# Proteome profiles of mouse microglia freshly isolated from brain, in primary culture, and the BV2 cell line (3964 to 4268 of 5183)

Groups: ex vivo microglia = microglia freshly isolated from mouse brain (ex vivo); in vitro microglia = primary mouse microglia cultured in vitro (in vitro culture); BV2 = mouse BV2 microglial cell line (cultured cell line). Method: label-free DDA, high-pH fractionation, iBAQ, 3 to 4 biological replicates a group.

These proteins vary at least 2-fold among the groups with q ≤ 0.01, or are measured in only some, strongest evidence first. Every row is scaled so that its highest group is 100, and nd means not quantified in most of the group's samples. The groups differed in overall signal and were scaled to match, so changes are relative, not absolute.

| Symbol | Accession | Protein name | ex vivo microglia | in vitro microglia | BV2 |
| --- | --- | --- | --- | --- | --- |
| Klhl25 | Q8R2P1 | Kelch-like protein 25 | 34 | 100 | 21 |
| Slc25a17 | O70579 | Peroxisomal membrane protein PMP34 | 25 | 40 | 100 |
| Trdmt1 | O55055 | tRNA (cytosine(38)-C(5))-methyltransferase | 19 | nd | 100 |
| mt-Nd2 | P03893 | NADH-ubiquinone oxidoreductase chain 2 | 34 | 100 | 88 |
| Akr7a2 | Q8CG76 | Aflatoxin B1 aldehyde reductase member 2 | 85 | 100 | 37 |
| Sh3glb1 | Q9JK48 | Endophilin-B1 | 40 | 100 | 36 |
| Micall2 | Q3TN34 | MICAL-like protein 2 | nd | 21 | 100 |
| Map4k5 | Q8BPM2 | Mitogen-activated protein kinase kinase kinase kinase 5 | 26 | 100 | 53 |
| Itfg1 | Q99KW9 | T-cell immunomodulatory protein | 24 | 100 | 52 |
| Tom1l1 | Q923U0 | TOM1-like protein 1 | 19 | 100 | 78 |
| Qdpr | Q8BVI4 | Dihydropteridine reductase | 100 | 56 | 39 |
| Rbms1 | Q91W59 | RNA-binding motif, single-stranded-interacting protein 1 | 19 | 100 | 87 |
| Puf60 | Q3UEB3 | Poly(U)-binding-splicing factor PUF60 | 100 | 32 | 37 |
| Myl12b | Q3THE2 | Myosin regulatory light chain 12B | 20 | 100 | 19 |
| Blm | O88700 | RecQ-like DNA helicase BLM | 70 | 23 | 100 |
| Adam17 | Q9Z0F8 | Disintegrin and metalloproteinase domain-containing protein 17 | 27 | 100 | 49 |
| Naa10 | Q9QY36 | N-alpha-acetyltransferase 10 | 27 | 48 | 100 |
| Anapc4 | Q91W96 | Anaphase-promoting complex subunit 4 | 100 | 28 | 60 |
| Pdcd6 | P12815 | Programmed cell death protein 6 | 61 | 26 | 100 |
| Aldh4a1 | Q8CHT0 | Delta-1-pyrroline-5-carboxylate dehydrogenase, mitochondrial | 100 | 43 | 28 |
| Nmnat1 | Q9EPA7 | Nicotinamide/nicotinic acid mononucleotide adenylyltransferase 1 | 100 | 22 | 44 |
| Polr3d | Q91WD1 | DNA-directed RNA polymerase III subunit RPC4 | 100 | 23 | 69 |
| Stxbp1 | O08599 | Syntaxin-binding protein 1 | 100 | 32 | 44 |
| Snap91 | Q61548 | Clathrin coat assembly protein AP180 | 100 | 24 | 21 |
| Hccs | P53702 | Holocytochrome c-type synthase | 40 | 28 | 100 |
| Mrpl24 | Q9CQ06 | Large ribosomal subunit protein uL24m | 16 | 29 | 100 |
| Cpne3 | Q8BT60 | Copine-3 | 69 | 100 | 40 |
| Trp53i11 | Q4QQM4 | Tumor protein p53-inducible protein 11 | 100 | 23 | nd |
| Sik3 | Q6P4S6 | Serine/threonine-protein kinase SIK3 | 23 | 88 | 100 |
| Hnrnph2 | P70333 | Heterogeneous nuclear ribonucleoprotein H2 | 100 | 45 | 29 |
| Tpm3 | P21107 | Tropomyosin alpha-3 chain | 79 | 100 | 39 |
| Ppme1 | Q8BVQ5 | Protein phosphatase methylesterase 1 | 24 | 100 | 46 |
| Sumo1 | P63166 | Small ubiquitin-related modifier 1 | 100 | 40 | 40 |
| Myg1 | Q9JK81 | MYG1 exonuclease | 76 | 39 | 100 |
| Trappc2l | Q9JME7 | Trafficking protein particle complex subunit 2-like protein | 29 | 100 | 82 |
| Rplp2 | P99027 | Large ribosomal subunit protein P2 | 19 | 36 | 100 |
| Trim32 | Q8CH72 | E3 ubiquitin-protein ligase TRIM32 | 33 | 68 | 100 |
| Dnajc11 | Q5U458 | DnaJ homolog subfamily C member 11 | 38 | 51 | 100 |
| Stk25 | Q9Z2W1 | Serine/threonine-protein kinase 25 | 58 | 100 | 28 |
| Ptpn1 | P35821 | Tyrosine-protein phosphatase non-receptor type 1 | 57 | 100 | 40 |
| R3hcc1 | Q8BSI6 | R3H and coiled-coil domain-containing protein 1 | 23 | 29 | 100 |
| Lpl | P11152 | Lipoprotein lipase | nd | 100 | 47 |
| Ppfia1 | B2RXQ2 | Ppfia1 protein | 25 | 84 | 100 |
| Gid8 | Q9D7M1 | Glucose-induced degradation protein 8 homolog | 25 | 16 | 100 |
| Dhdh | Q9DBB8 | Trans-1,2-dihydrobenzene-1,2-diol dehydrogenase | 100 | 50 | 36 |
| Kif3a | P28741 | Kinesin-like protein KIF3A | 31 | 97 | 100 |
| Ddt | O35215 | D-dopachrome decarboxylase | 100 | 28 | 28 |
| Selenoo | Q9DBC0 | Protein adenylyltransferase SelO, mitochondrial | 100 | 30 | 31 |
| Exoc4 | O35382 | Exocyst complex component 4 | 36 | 100 | 63 |
| Slc25a11 | Q9CR62 | Mitochondrial 2-oxoglutarate/malate carrier protein | 84 | 100 | 38 |
| Setdb2 | Q8C267 | Histone-lysine N-methyltransferase SETDB2 | 100 | nd | 20 |
| Abi2 | P62484 | Abl interactor 2 | 53 | 100 | 19 |
| Tmf1 | B9EKI3 | TATA element modulatory factor | 100 | 29 | 42 |
| Cpsf3 | Q9QXK7 | Cleavage and polyadenylation specificity factor subunit 3 | 100 | 30 | 72 |
| Rab2a | P53994 | Ras-related protein Rab-2A | 49 | 100 | 39 |
| Ap2m1 | P84091 | AP-2 complex subunit mu | 46 | 100 | 40 |
| Naxd | Q9CZ42 | ATP-dependent (S)-NAD(P)H-hydrate dehydratase | 100 | 94 | 35 |
| Actr2 | P61161 | Actin-related protein 2 | 45 | 100 | 41 |
| Efl1 | Q8C0D5 | Elongation factor-like GTPase 1 | 33 | 68 | 100 |
| Ap5z1 | Q3U829 | AP-5 complex subunit zeta-1 | 31 | 51 | 100 |
| Slc1a4 | O35874 | Neutral amino acid transporter A | 100 | 66 | 22 |
| Ndufv2 | Q9D6J6 | NADH dehydrogenase [ubiquinone] flavoprotein 2, mitochondrial | 68 | 32 | 100 |
| Mcub | Q810S1 | Calcium uniporter regulatory subunit MCUb, mitochondrial | 19 | 58 | 100 |
| Bloc1s4 | Q8VED2 | Biogenesis of lysosome-related organelles complex 1 subunit 4 | 29 | 38 | 100 |
| Nt5dc1 | Q8C5P5 | 5'-nucleotidase domain-containing protein 1 | 100 | 41 | 36 |
| Mrpl41 | Q9CQN7 | Large ribosomal subunit protein mL41 | 30 | 86 | 100 |
| Kras | P32883 | GTPase KRas | 17 | 100 | 22 |
| Gcfc2 | Q8BKT3 | Intron Large complex component GCFC2 | 100 | 29 | 58 |
| Zcchc17 | Q9ESX4 | Zinc finger CCHC domain-containing protein 17 | 100 | 25 | 25 |
| Klhl22 | Q99JN2 | Kelch-like protein 22 | 19 | 76 | 100 |
| Ipo4 | Q8VI75 | Importin-4 | 32 | 67 | 100 |
| Hnrnpdl | Q9Z130 | Heterogeneous nuclear ribonucleoprotein D-like | 100 | 37 | 36 |
| Med10 | Q9CXU0 | Mediator of RNA polymerase II transcription subunit 10 | 18 | nd | 100 |
| Ube2e3/Ube2e2 | P52483 | Ubiquitin-conjugating enzyme E2 E3 | 75 | 17 | 100 |
| Ptpn18 | Q61152 | Tyrosine-protein phosphatase non-receptor type 18 | 100 | 19 | 47 |
| Gtf2h2 | Q9JIB4 | General transcription factor IIH subunit 2 | 100 | 29 | 70 |
| Zc3h10 | Q8R205 | Zinc finger CCCH domain-containing protein 10 | 100 | 24 | 42 |
| Exosc7 | Q9D0M0 | Exosome complex exonuclease RRP42 | 100 | 30 | 52 |
| Cdc42ep4 | Q9JM96 | Cdc42 effector protein 4 | 100 | 31 | 24 |
| Hspbp1 | Q99P31 | Hsp70-binding protein 1 | 28 | 53 | 100 |
| Csk | P41241 | Tyrosine-protein kinase CSK | 100 | 100 | 37 |
| Dync1li2 | Q6PDL0 | Cytoplasmic dynein 1 light intermediate chain 2 | 43 | 100 | 33 |
| Ipo5 | Q8BKC5 | Importin-5 | 35 | 42 | 100 |
| Lipt2 | Q9D009 | Octanoyl-[acyl-carrier-protein]:protein N-octanoyltransferase LIPT2, mitochondrial | 28 | 34 | 100 |
| Snx16 | Q8C080 | Sorting nexin-16 | nd | 26 | 100 |
| Rabep1 | O35551 | Rab GTPase-binding effector protein 1 | 33 | 86 | 100 |
| Cnbp | P53996 | CCHC-type zinc finger nucleic acid binding protein | 100 | 31 | 80 |
| Med15 | Q924H2 | Mediator of RNA polymerase II transcription subunit 15 | 100 | 49 | 26 |
| Pomgnt1 | Q91X88 | Protein O-linked-mannose beta-1,2-N-acetylglucosaminyltransferase 1 | 57 | 22 | 100 |
| Hikeshi | Q9DD02 | Protein Hikeshi | 48 | 26 | 100 |
| Atp5f1d | Q9D3D9 | ATP synthase F(1) complex subunit delta, mitochondrial | 98 | 34 | 100 |
| Slc35c1 | Q8BLX4 | GDP-fucose transporter 1 | 41 | 26 | 100 |
| Pde3b | Q61409 | cGMP-inhibited 3',5'-cyclic phosphodiesterase 3B | 100 | 34 | nd |
| Tm9sf3 | Q9ET30 | Transmembrane 9 superfamily member 3 | 74 | 100 | 33 |
| Zcchc9 | Q8R1J3 | Zinc finger CCHC domain-containing protein 9 | 18 | nd | 100 |
| Slc31a1 | Q8K211 | High affinity copper uptake protein 1 | 26 | 61 | 100 |
| Gak | Q99KY4 | Cyclin-G-associated kinase | 32 | 100 | 48 |
| Chm | Q9QXG2 | Rab proteins geranylgeranyltransferase component A 1 | 33 | 65 | 100 |
| Otud7b | B2RUR8 | OTU domain-containing protein 7B | 27 | 32 | 100 |
| Tubb2b | Q9CWF2 | Tubulin beta-2B chain | 100 | 68 | 34 |
| Smap | Q9R0P4 | Small acidic protein | 100 | 23 | 35 |
| Abhd14b | Q8VCR7 | Putative protein-lysine deacylase ABHD14B | 100 | 31 | 82 |
| Pfas | Q5SUR0 | Phosphoribosylformylglycinamidine synthase | 100 | 40 | 84 |
| Ndufa10 | Q99LC3 | NADH dehydrogenase [ubiquinone] 1 alpha subcomplex subunit 10, mitochondrial | 55 | 39 | 100 |
| Mien1 | Q9CQ86 | Migration and invasion enhancer 1 | 52 | 22 | 100 |
| Riox1 | Q9JJF3 | Ribosomal oxygenase 1 | 100 | 31 | 66 |
| Dock7 | Q8R1A4 | Dedicator of cytokinesis protein 7 | 30 | 70 | 100 |
| Rbm45 | Q8BHN5 | RNA-binding protein 45 | 100 | 22 | 64 |
| Pgap1 | Q3UUQ7 | GPI inositol-deacylase | 25 | 57 | 100 |
| Gba1 | P17439 | Lysosomal acid glucosylceramidase | 36 | 100 | 77 |
| Scnm1 | Q8K136 | Sodium channel modifier 1 | 95 | 20 | 100 |
| Npc2 | Q9Z0J0 | NPC intracellular cholesterol transporter 2 | 31 | 100 | 32 |
| Tnpo3 | Q6P2B1 | Transportin-3 | 93 | 37 | 100 |
| Sirt6 | P59941 | NAD-dependent protein deacylase sirtuin-6 | 100 | nd | 24 |
| Hsd17b12 | O70503 | Very-long-chain 3-oxoacyl-CoA reductase | 30 | 100 | 92 |
| Atp2b3 | A2ALL9 | Calcium-transporting ATPase | 79 | 100 | 27 |
| Arl6ip5 | Q8R5J9 | PRA1 family protein 3 | 53 | 100 | 29 |
| Arln | Q99M08 | Sarcoplasmic/endoplasmic reticulum calcium ATPase regulator ARLN | 24 | nd | 100 |
| Slc39a4 | Q78IQ7 | Zinc transporter ZIP4 | 23 | 100 | nd |
| Fam3a | Q9D8T0 | Protein FAM3A | 100 | 29 | 32 |
| Eif3h | Q91WK2 | Eukaryotic translation initiation factor 3 subunit H | 39 | 94 | 100 |
| Stx12 | Q9ER00 | Syntaxin-12 | 37 | 100 | 60 |
| Tmem126a | Q9D8Y1 | Transmembrane protein 126A | 24 | 58 | 100 |
| Ndrg2 | Q9QYG0 | Protein NDRG2 | 100 | 34 | nd |
| Znf593 | Q9DB42 | Zinc finger protein 593 | 100 | 33 | 67 |
| Anks1a | P59672 | Ankyrin repeat and SAM domain-containing protein 1A | 90 | 100 | 32 |
| Exoc6b | A6H5Z3 | Exocyst complex component 6B | 45 | 100 | 33 |
| Dusp6 | Q9DBB1 | Dual specificity protein phosphatase 6 | 18 | 100 | nd |
| Ankrd10 | Q99LW0 | Ankyrin repeat domain-containing protein 10 | 100 | nd | 18 |
| Nsmce3 | Q9CPR8 | Non-structural maintenance of chromosomes element 3 homolog | 100 | nd | 40 |
| Rasa2 | P58069 | Ras GTPase-activating protein 2 | 19 | 100 | 72 |
| Glud1 | P26443 | Glutamate dehydrogenase 1, mitochondrial | 100 | 92 | 43 |
| Abt1 | Q9QYL7 | Activator of basal transcription 1 | 19 | nd | 100 |
| Q922M7 | Q922M7 | Ashwin | 100 | 22 | 53 |
| Trip4 | Q9QXN3 | Activating signal cointegrator 1 | 27 | 59 | 100 |
| Chp1 | P61022 | Calcineurin B homologous protein 1 | 44 | 26 | 100 |
| Fbxo6 | Q9QZN4 | F-box only protein 6 | 100 | 60 | 35 |
| Trappc5 | Q9CQA1 | Trafficking protein particle complex subunit 5 | 37 | 100 | 33 |
| Ehd4 | Q9EQP2 | EH domain-containing protein 4 | 35 | 100 | 41 |
| Smad2 | Q62432 | Mothers against decapentaplegic homolog 2 | 100 | 43 | 29 |
| Mrrf | Q9D6S7 | Ribosome-recycling factor, mitochondrial | 25 | 44 | 100 |
| Ctdnep1 | Q3TP92 | CTD nuclear envelope phosphatase 1 | 100 | 48 | 19 |
| Tmed1 | Q3V009 | Transmembrane emp24 domain-containing protein 1 | 21 | 21 | 100 |
| Chfr | Q810L3 | E3 ubiquitin-protein ligase CHFR | 100 | nd | 22 |
| Foxo3 | Q9WVH4 | Forkhead box protein O3 | 100 | 24 | 34 |
| Tfip11 | Q9ERA6 | Tuftelin-interacting protein 11 | 100 | 36 | 36 |
| Pigu | Q8K358 | GPI-anchor transamidase component PIGU | 19 | 100 | 43 |
| Vezt | Q3ZK22 | Vezatin | 20 | 24 | 100 |
| Uqcc5 | Q8C1Q6 | Ubiquinol-cytochrome c reductase complex assembly factor 5 | 21 | 23 | 100 |
| Q91WD4 | Q91WD4 | UPF0415 protein C7orf25 homolog | 22 | 79 | 100 |
| Hspe1 | Q64433 | 10 kDa heat shock protein, mitochondrial | 57 | 38 | 100 |
| Brix1 | Q9DCA5 | Ribosome biogenesis protein BRX1 homolog | 41 | 28 | 100 |
| Adprh | P54923 | ADP-ribosylhydrolase ARH1 | 98 | 100 | 39 |
| Luc7l | Q9CYI4 | Putative RNA-binding protein Luc7-like 1 | 85 | 35 | 100 |
| Ndufa11 | Q9D8B4 | NADH dehydrogenase [ubiquinone] 1 alpha subcomplex subunit 11 | 49 | 26 | 100 |
| Pon3 | Q62087 | Serum paraoxonase/lactonase 3 | 56 | 100 | 43 |
| Gfer | P56213 | FAD-linked sulfhydryl oxidase ALR | 100 | 39 | 82 |
| Tap2 | P36371 | Antigen peptide transporter 2 | 33 | 100 | 56 |
| Dennd4b | Q3U1Y4 | DENN domain-containing protein 4B | 36 | 99 | 100 |
| Gtf2f2 | Q8R0A0 | General transcription factor IIF subunit 2 | 71 | 34 | 100 |
| Casc3 | Q8K3W3 | Protein CASC3 | 100 | 38 | 23 |
| Vps37a | Q8CHS8 | Vacuolar protein sorting-associated protein 37A | 79 | 100 | 33 |
| Slc36a1 | Q8K4D3 | Proton-coupled amino acid transporter 1 | 50 | 100 | 23 |
| Dcaf8 | Q8N7N5 | DDB1- and CUL4-associated factor 8 | 38 | 30 | 100 |
| Elovl7 | Q9D2Y9 | Very long chain fatty acid elongase 7 | 20 | 47 | 100 |
| Hadha | Q8BMS1 | Trifunctional enzyme subunit alpha, mitochondrial | 100 | 53 | 41 |
| Klhdc10 | Q6PAR0 | Kelch domain-containing protein 10 | 18 | 19 | 100 |
| Phb2 | O35129 | Prohibitin-2 | 45 | 85 | 100 |
| Eloc | P83940 | Elongin-C | 100 | 25 | 73 |
| Strn4 | P58404 | Striatin-4 | 27 | 100 | 38 |
| Hbs1l | Q69ZS7 | HBS1-like protein | 21 | 37 | 100 |
| Nisch | Q80TM9 | Nischarin | 40 | 73 | 100 |
| Zc2hc1a | Q8BJH1 | Zinc finger C2HC domain-containing protein 1A | nd | 100 | 32 |
| Mindy2 | Q6PDI6 | Ubiquitin carboxyl-terminal hydrolase MINDY-2 | 99 | 100 | 30 |
| Plscr3 | Q9JIZ9 | Phospholipid scramblase 3 | 100 | 44 | 20 |
| Slc27a4 | Q91VE0 | Long-chain fatty acid transport protein 4 | 54 | 100 | 34 |
| Pi4ka | E9Q3L2 | Phosphatidylinositol 4-kinase alpha | 33 | 70 | 100 |
| Neil2 | Q6R2P8 | Endonuclease 8-like 2 | 70 | 21 | 100 |
| Rbm7 | Q9CQT2 | RNA-binding protein 7 | 100 | 27 | 36 |
| Src | P05480 | Proto-oncogene tyrosine-protein kinase Src | 52 | 100 | 30 |
| Fam193a | Q8CGI1 | Protein FAM193A | 100 | 21 | 22 |
| Xpo5 | Q924C1 | Exportin-5 | 38 | 33 | 100 |
| Tmem245 | B1AZA5 | Transmembrane protein 245 | 100 | 18 | 37 |
| Adsl | P54822 | Adenylosuccinate lyase | 37 | 71 | 100 |
| Scrn2 | Q8VCA8 | Secernin-2 | 100 | 23 | 62 |
| Elmod2 | Q8BGF6 | ELMO domain-containing protein 2 | 100 | 90 | 34 |
| Khdrbs1 | Q60749 | KH domain-containing, RNA-binding, signal transduction-associated protein 1 | 100 | 43 | 30 |
| Hdhd3 | Q9CYW4 | Haloacid dehalogenase-like hydrolase domain-containing protein 3 | 20 | nd | 100 |
| Mpp7 | Q8BVD5 | MAGUK p55 subfamily member 7 | 24 | 100 | 88 |
| Snupn | Q80W37 | Snurportin-1 | 20 | 45 | 100 |
| Vma12 | Q5SYH2 | Vacuolar ATPase assembly protein VMA12 | 41 | 21 | 100 |
| Fcsk | Q7TMC8 | L-fucose kinase | 100 | 81 | 30 |
| Armc1 | Q9D7A8 | Armadillo repeat-containing protein 1 | 36 | 100 | 36 |
| Mef2d | Q63943 | Myocyte-specific enhancer factor 2D | 100 | 54 | 26 |
| Rac1 | P63001 | Ras-related C3 botulinum toxin substrate 1 | 100 | 77 | 36 |
| Csnk1d | Q9DC28 | Casein kinase I isoform delta | 100 | 79 | 35 |
| Nfya | P23708 | Nuclear transcription factor Y subunit alpha | 100 | 31 | 35 |
| Appl1 | Q8K3H0 | DCC-interacting protein 13-alpha | 91 | 100 | 37 |
| Uggt1 | Q6P5E4 | UDP-glucose:glycoprotein glucosyltransferase 1 | 54 | 100 | 39 |
| Med25 | Q8VCB2 | Mediator of RNA polymerase II transcription subunit 25 | 100 | 20 | 84 |
| Clptm1l | Q8BXA5 | Lipid scramblase CLPTM1L | 33 | 76 | 100 |
| Syvn1 | Q9DBY1 | E3 ubiquitin-protein ligase synoviolin | 30 | 100 | 39 |
| Os9 | Q8K2C7 | Protein OS-9 | 37 | 95 | 100 |
| Cmtr1 | Q9DBC3 | Cap-specific mRNA (nucleoside-2'-O-)-methyltransferase 1 | 100 | 35 | 41 |
| Hibadh | Q99L13 | 3-hydroxyisobutyrate dehydrogenase, mitochondrial | 39 | 83 | 100 |
| Ap1g1 | P22892 | AP-1 complex subunit gamma-1 | 39 | 100 | 53 |
| Sorbs3 | Q9R1Z8 | Vinexin | 31 | 100 | nd |
| Atg5 | Q99J83 | Autophagy protein 5 | 36 | 100 | 81 |
| Pdxp | P60487 | Chronophin | 22 | nd | 100 |
| Chst12 | Q99LL3 | Carbohydrate sulfotransferase 12 | 25 | 100 | 45 |
| Srp9 | P49962 | Signal recognition particle 9 kDa protein | 100 | 32 | 65 |
| Tex10 | Q3URQ0 | Testis-expressed protein 10 | 95 | 30 | 100 |
| Bckdhb | Q6P3A8 | 2-oxoisovalerate dehydrogenase subunit beta, mitochondrial | 27 | 23 | 100 |
| Rps6kc1 | Q8BLK9 | Ribosomal protein S6 kinase delta-1 | 28 | 100 | 25 |
| Surf4 | Q64310 | Surfeit locus protein 4 | 20 | 100 | 38 |
| Rasgrp3 | Q6NZH9 | RAS, guanyl releasing protein 3 | 72 | 29 | 100 |
| Igsf6 | P0C6B7 | Immunoglobulin superfamily member 6 | 37 | 100 | 33 |
| Rheb | Q921J2 | GTP-binding protein Rheb | 32 | 100 | 45 |
| Pdia4 | P08003 | Protein disulfide-isomerase A4 | 46 | 99 | 100 |
| Rb1cc1 | Q9ESK9 | RB1-inducible coiled-coil protein 1 | 40 | 22 | 100 |
| Crk | Q64010 | Adapter molecule crk | 100 | 98 | 35 |
| Trip12 | G5E870 | E3 ubiquitin-protein ligase TRIP12 | 100 | 37 | 43 |
| Lrrc41 | Q8K1C9 | Leucine-rich repeat-containing protein 41 | 100 | 30 | 74 |
| Necap2 | Q9D1J1 | Adaptin ear-binding coat-associated protein 2 | 46 | 100 | 34 |
| Spg11 | Q3UHA3 | Spatacsin | 33 | 65 | 100 |
| Pmpcb | Q9CXT8 | Mitochondrial-processing peptidase subunit beta | 37 | 33 | 100 |
| Septin4 | P28661 | Septin-4 | 100 | nd | 29 |
| Ddx31 | Q6NZQ2 | ATP-dependent DNA helicase DDX31 | 91 | 22 | 100 |
| Fut8 | Q9WTS2 | Alpha-(1,6)-fucosyltransferase | 100 | 24 | 39 |
| Erf | P70459 | ETS domain-containing transcription factor ERF | 100 | 40 | nd |
| Slc4a7 | Q8BTY2 | Sodium bicarbonate cotransporter 3 | 27 | 94 | 100 |
| Dnajb6 | O54946 | DnaJ homolog subfamily B member 6 | 100 | 55 | 40 |
| Tlk1 | Q8C0V0 | Serine/threonine-protein kinase tousled-like 1 | 100 | 30 | 60 |
| Mmab | Q9D273 | Corrinoid adenosyltransferase MMAB | 93 | 100 | 29 |
| Dpm3 | Q9D1Q4 | Dolichol-phosphate mannosyltransferase subunit 3 | 44 | 21 | 100 |
| Ccdc91 | Q9D8L5 | Coiled-coil domain-containing protein 91 | 34 | 100 | 26 |
| Parp3 | Q3ULW8 | Protein mono-ADP-ribosyltransferase PARP3 | 100 | 29 | 45 |
| Keap1 | Q9Z2X8 | Kelch-like ECH-associated protein 1 | 20 | 100 | 80 |
| Cyp4f14 | Q9EP75 | Leukotriene-B4 omega-hydroxylase 3 | 59 | 100 | 22 |
| Atp6v0a2 | P15920 | V-type proton ATPase 116 kDa subunit a 2 | 100 | 72 | 30 |
| Golga5 | Q9QYE6 | Golgin subfamily A member 5 | 100 | 39 | 38 |
| Trim8 | Q99PJ2 | E3 ubiquitin-protein ligase TRIM8 | 100 | nd | 26 |
| Ddah2 | Q99LD8 | Putative hydrolase DDAH2 | 100 | 46 | nd |
| Timm29 | Q8BGX2 | Mitochondrial import inner membrane translocase subunit Tim29 | 56 | 23 | 100 |
| Ssu72 | Q9CY97 | RNA polymerase II subunit A C-terminal domain phosphatase SSU72 | 100 | 27 | 37 |
| Hint2 | Q9D0S9 | Adenosine 5'-monophosphoramidase HINT2 | 100 | 29 | 38 |
| Casp3 | P70677 | Caspase-3 | 22 | 50 | 100 |
| RTRAF | Q9CQE8 | RNA transcription, translation and transport factor protein | 100 | 44 | 49 |
| Tmsb4x | P20065 | Thymosin beta-4 | 100 | 24 | 36 |
| Kin | Q8K339 | DNA/RNA-binding protein KIN17 | 100 | 28 | 83 |
| Pdcl3 | Q8BVF2 | Phosducin-like protein 3 | 38 | 67 | 100 |
| Actr1a | P61164 | Alpha-centractin | 36 | 100 | 42 |
| Eif3e | P60229 | Eukaryotic translation initiation factor 3 subunit E | 41 | 87 | 100 |
| Tango2 | P54797 | Transport and Golgi organization 2 homolog | 31 | 55 | 100 |
| Myh10 | Q61879 | Myosin-10 | 34 | 100 | 51 |
| Ndufa5 | Q9CPP6 | NADH dehydrogenase [ubiquinone] 1 alpha subcomplex subunit 5 | 75 | 27 | 100 |
| Sufu | Q9Z0P7 | Suppressor of fused homolog | 24 | nd | 100 |
| Apmap | Q9D7N9 | Adipocyte plasma membrane-associated protein | 100 | 75 | 42 |
| Hspa4 | Q61316 | Heat shock 70 kDa protein 4 | 46 | 55 | 100 |
| Eif2b5 | Q8CHW4 | Translation initiation factor eIF2B subunit epsilon | 21 | 61 | 100 |
| Pofut1 | Q91ZW2 | GDP-fucose protein O-fucosyltransferase 1 | 39 | 96 | 100 |
| Ist1 | Q9CX00 | IST1 homolog | 24 | 100 | 48 |
| Tm2d3 | Q8BJ83 | TM2 domain-containing protein 3 | nd | 21 | 100 |
| Arl6 | O88848 | ADP-ribosylation factor-like protein 6 | 21 | 100 | 53 |
| Rnft1 | Q9DCN7 | E3 ubiquitin-protein ligase RNFT1 | 24 | nd | 100 |
| Abhd11 | Q8K4F5 | sn-1-specific diacylglycerol lipase ABHD11 | 32 | 56 | 100 |
| Btrc | Q3ULA2 | F-box/WD repeat-containing protein 1A | nd | 100 | 27 |
| Psme4 | Q5SSW2 | Proteasome activator complex subunit 4 | 29 | 100 | 68 |
| Dnm3 | Q8BZ98 | Dynamin-3 | 32 | 100 | 43 |
| Gga1 | Q8R0H9 | ADP-ribosylation factor-binding protein GGA1 | 34 | 100 | 46 |
| Ccdc71l | E9Q4T4 | Coiled-coil domain containing 71 like | 100 | 21 | 45 |
| Lims1 | Q99JW4 | LIM and senescent cell antigen-like-containing domain protein 1 | 100 | 71 | 34 |
| Tm9sf2 | P58021 | Transmembrane 9 superfamily member 2 | 100 | 50 | 35 |
| Tomm34 | Q9CYG7 | Mitochondrial import receptor subunit TOM34 | 39 | 58 | 100 |
| Ubap2 | Q91VX2 | Ubiquitin-associated protein 2 | 34 | 39 | 100 |
| Sap30 | O88574 | Histone deacetylase complex subunit SAP30 | 100 | nd | 32 |
| Mapkap1 | Q8BKH7 | Target of rapamycin complex 2 subunit MAPKAP1 | 26 | 84 | 100 |
| Acad11 | Q80XL6 | Acyl-CoA dehydrogenase family member 11 | 67 | 22 | 100 |
| Them4 | Q3UUI3 | Acyl-coenzyme A thioesterase THEM4 | 100 | nd | 27 |
| Etf1 | Q8BWY3 | Eukaryotic peptide chain release factor subunit 1 | 41 | 89 | 100 |
| Mfsd1 | Q9DC37 | Lysosomal dipeptide transporter MFSD1 | 26 | 45 | 100 |
| Csnk2b | P67871 | Casein kinase II subunit beta | 75 | 37 | 100 |
| Ube2v2 | Q9D2M8 | Ubiquitin-conjugating enzyme E2 variant 2 | 100 | 27 | 29 |
| Elf4 | Q9Z2U4 | ETS-related transcription factor Elf-4 | 100 | 26 | nd |
| Lsg1 | Q3UM18 | Large subunit GTPase 1 homolog | 21 | 27 | 100 |
| Ppia | P17742 | Peptidyl-prolyl cis-trans isomerase A | 100 | 92 | 44 |
| Traf2 | P39429 | TNF receptor-associated factor 2 | 29 | 100 | 64 |
| Pik3c2a | Q61194 | Phosphatidylinositol 4-phosphate 3-kinase C2 domain-containing subunit alpha | 25 | 99 | 100 |
| Golga7 | Q91W53 | Golgin subfamily A member 7 | 28 | 100 | 73 |
| Pcm1 | Q9R0L6 | Pericentriolar material 1 protein | 64 | 26 | 100 |
| Naca | Q60817 | Nascent polypeptide-associated complex subunit alpha | 44 | 100 | 96 |
| Dnaja1 | P63037 | DnaJ homolog subfamily A member 1 | 42 | 41 | 100 |
| Fadd | Q61160 | FAS-associated death domain protein | 88 | 100 | 25 |
| Ddx47 | Q9CWX9 | Probable ATP-dependent RNA helicase DDX47 | 100 | 32 | 94 |
| Capza1 | P47753 | F-actin-capping protein subunit alpha-1 | 41 | 100 | 89 |
| Pnpla7 | A2AJ88 | Patatin-like phospholipase domain-containing protein 7 | 35 | 70 | 100 |
| Rtn1 | Q8K0T0 | Reticulon-1 | 100 | 85 | 32 |
| Wdr73 | Q9CWR1 | Integrator complex assembly factor WDR73 | 30 | nd | 100 |
| Dcp1a | Q91YD3 | mRNA-decapping enzyme 1A | 26 | 93 | 100 |
| Max | P28574 | Protein max | 87 | 27 | 100 |
| Rab4b | Q91ZR1 | Ras-related protein Rab-4B | 65 | 100 | 33 |
| Ccdc124 | Q9D8X2 | Coiled-coil domain-containing protein 124 | 83 | 30 | 100 |
| Hif1an | Q8BLR9 | Hypoxia-inducible factor 1-alpha inhibitor | 44 | 23 | 100 |
| Arpc1a | Q9R0Q6 | Actin-related protein 2/3 complex subunit 1A | 100 | 79 | 31 |
| Plcg2 | Q8CIH5 | 1-phosphatidylinositol 4,5-bisphosphate phosphodiesterase gamma-2 | 43 | 100 | 56 |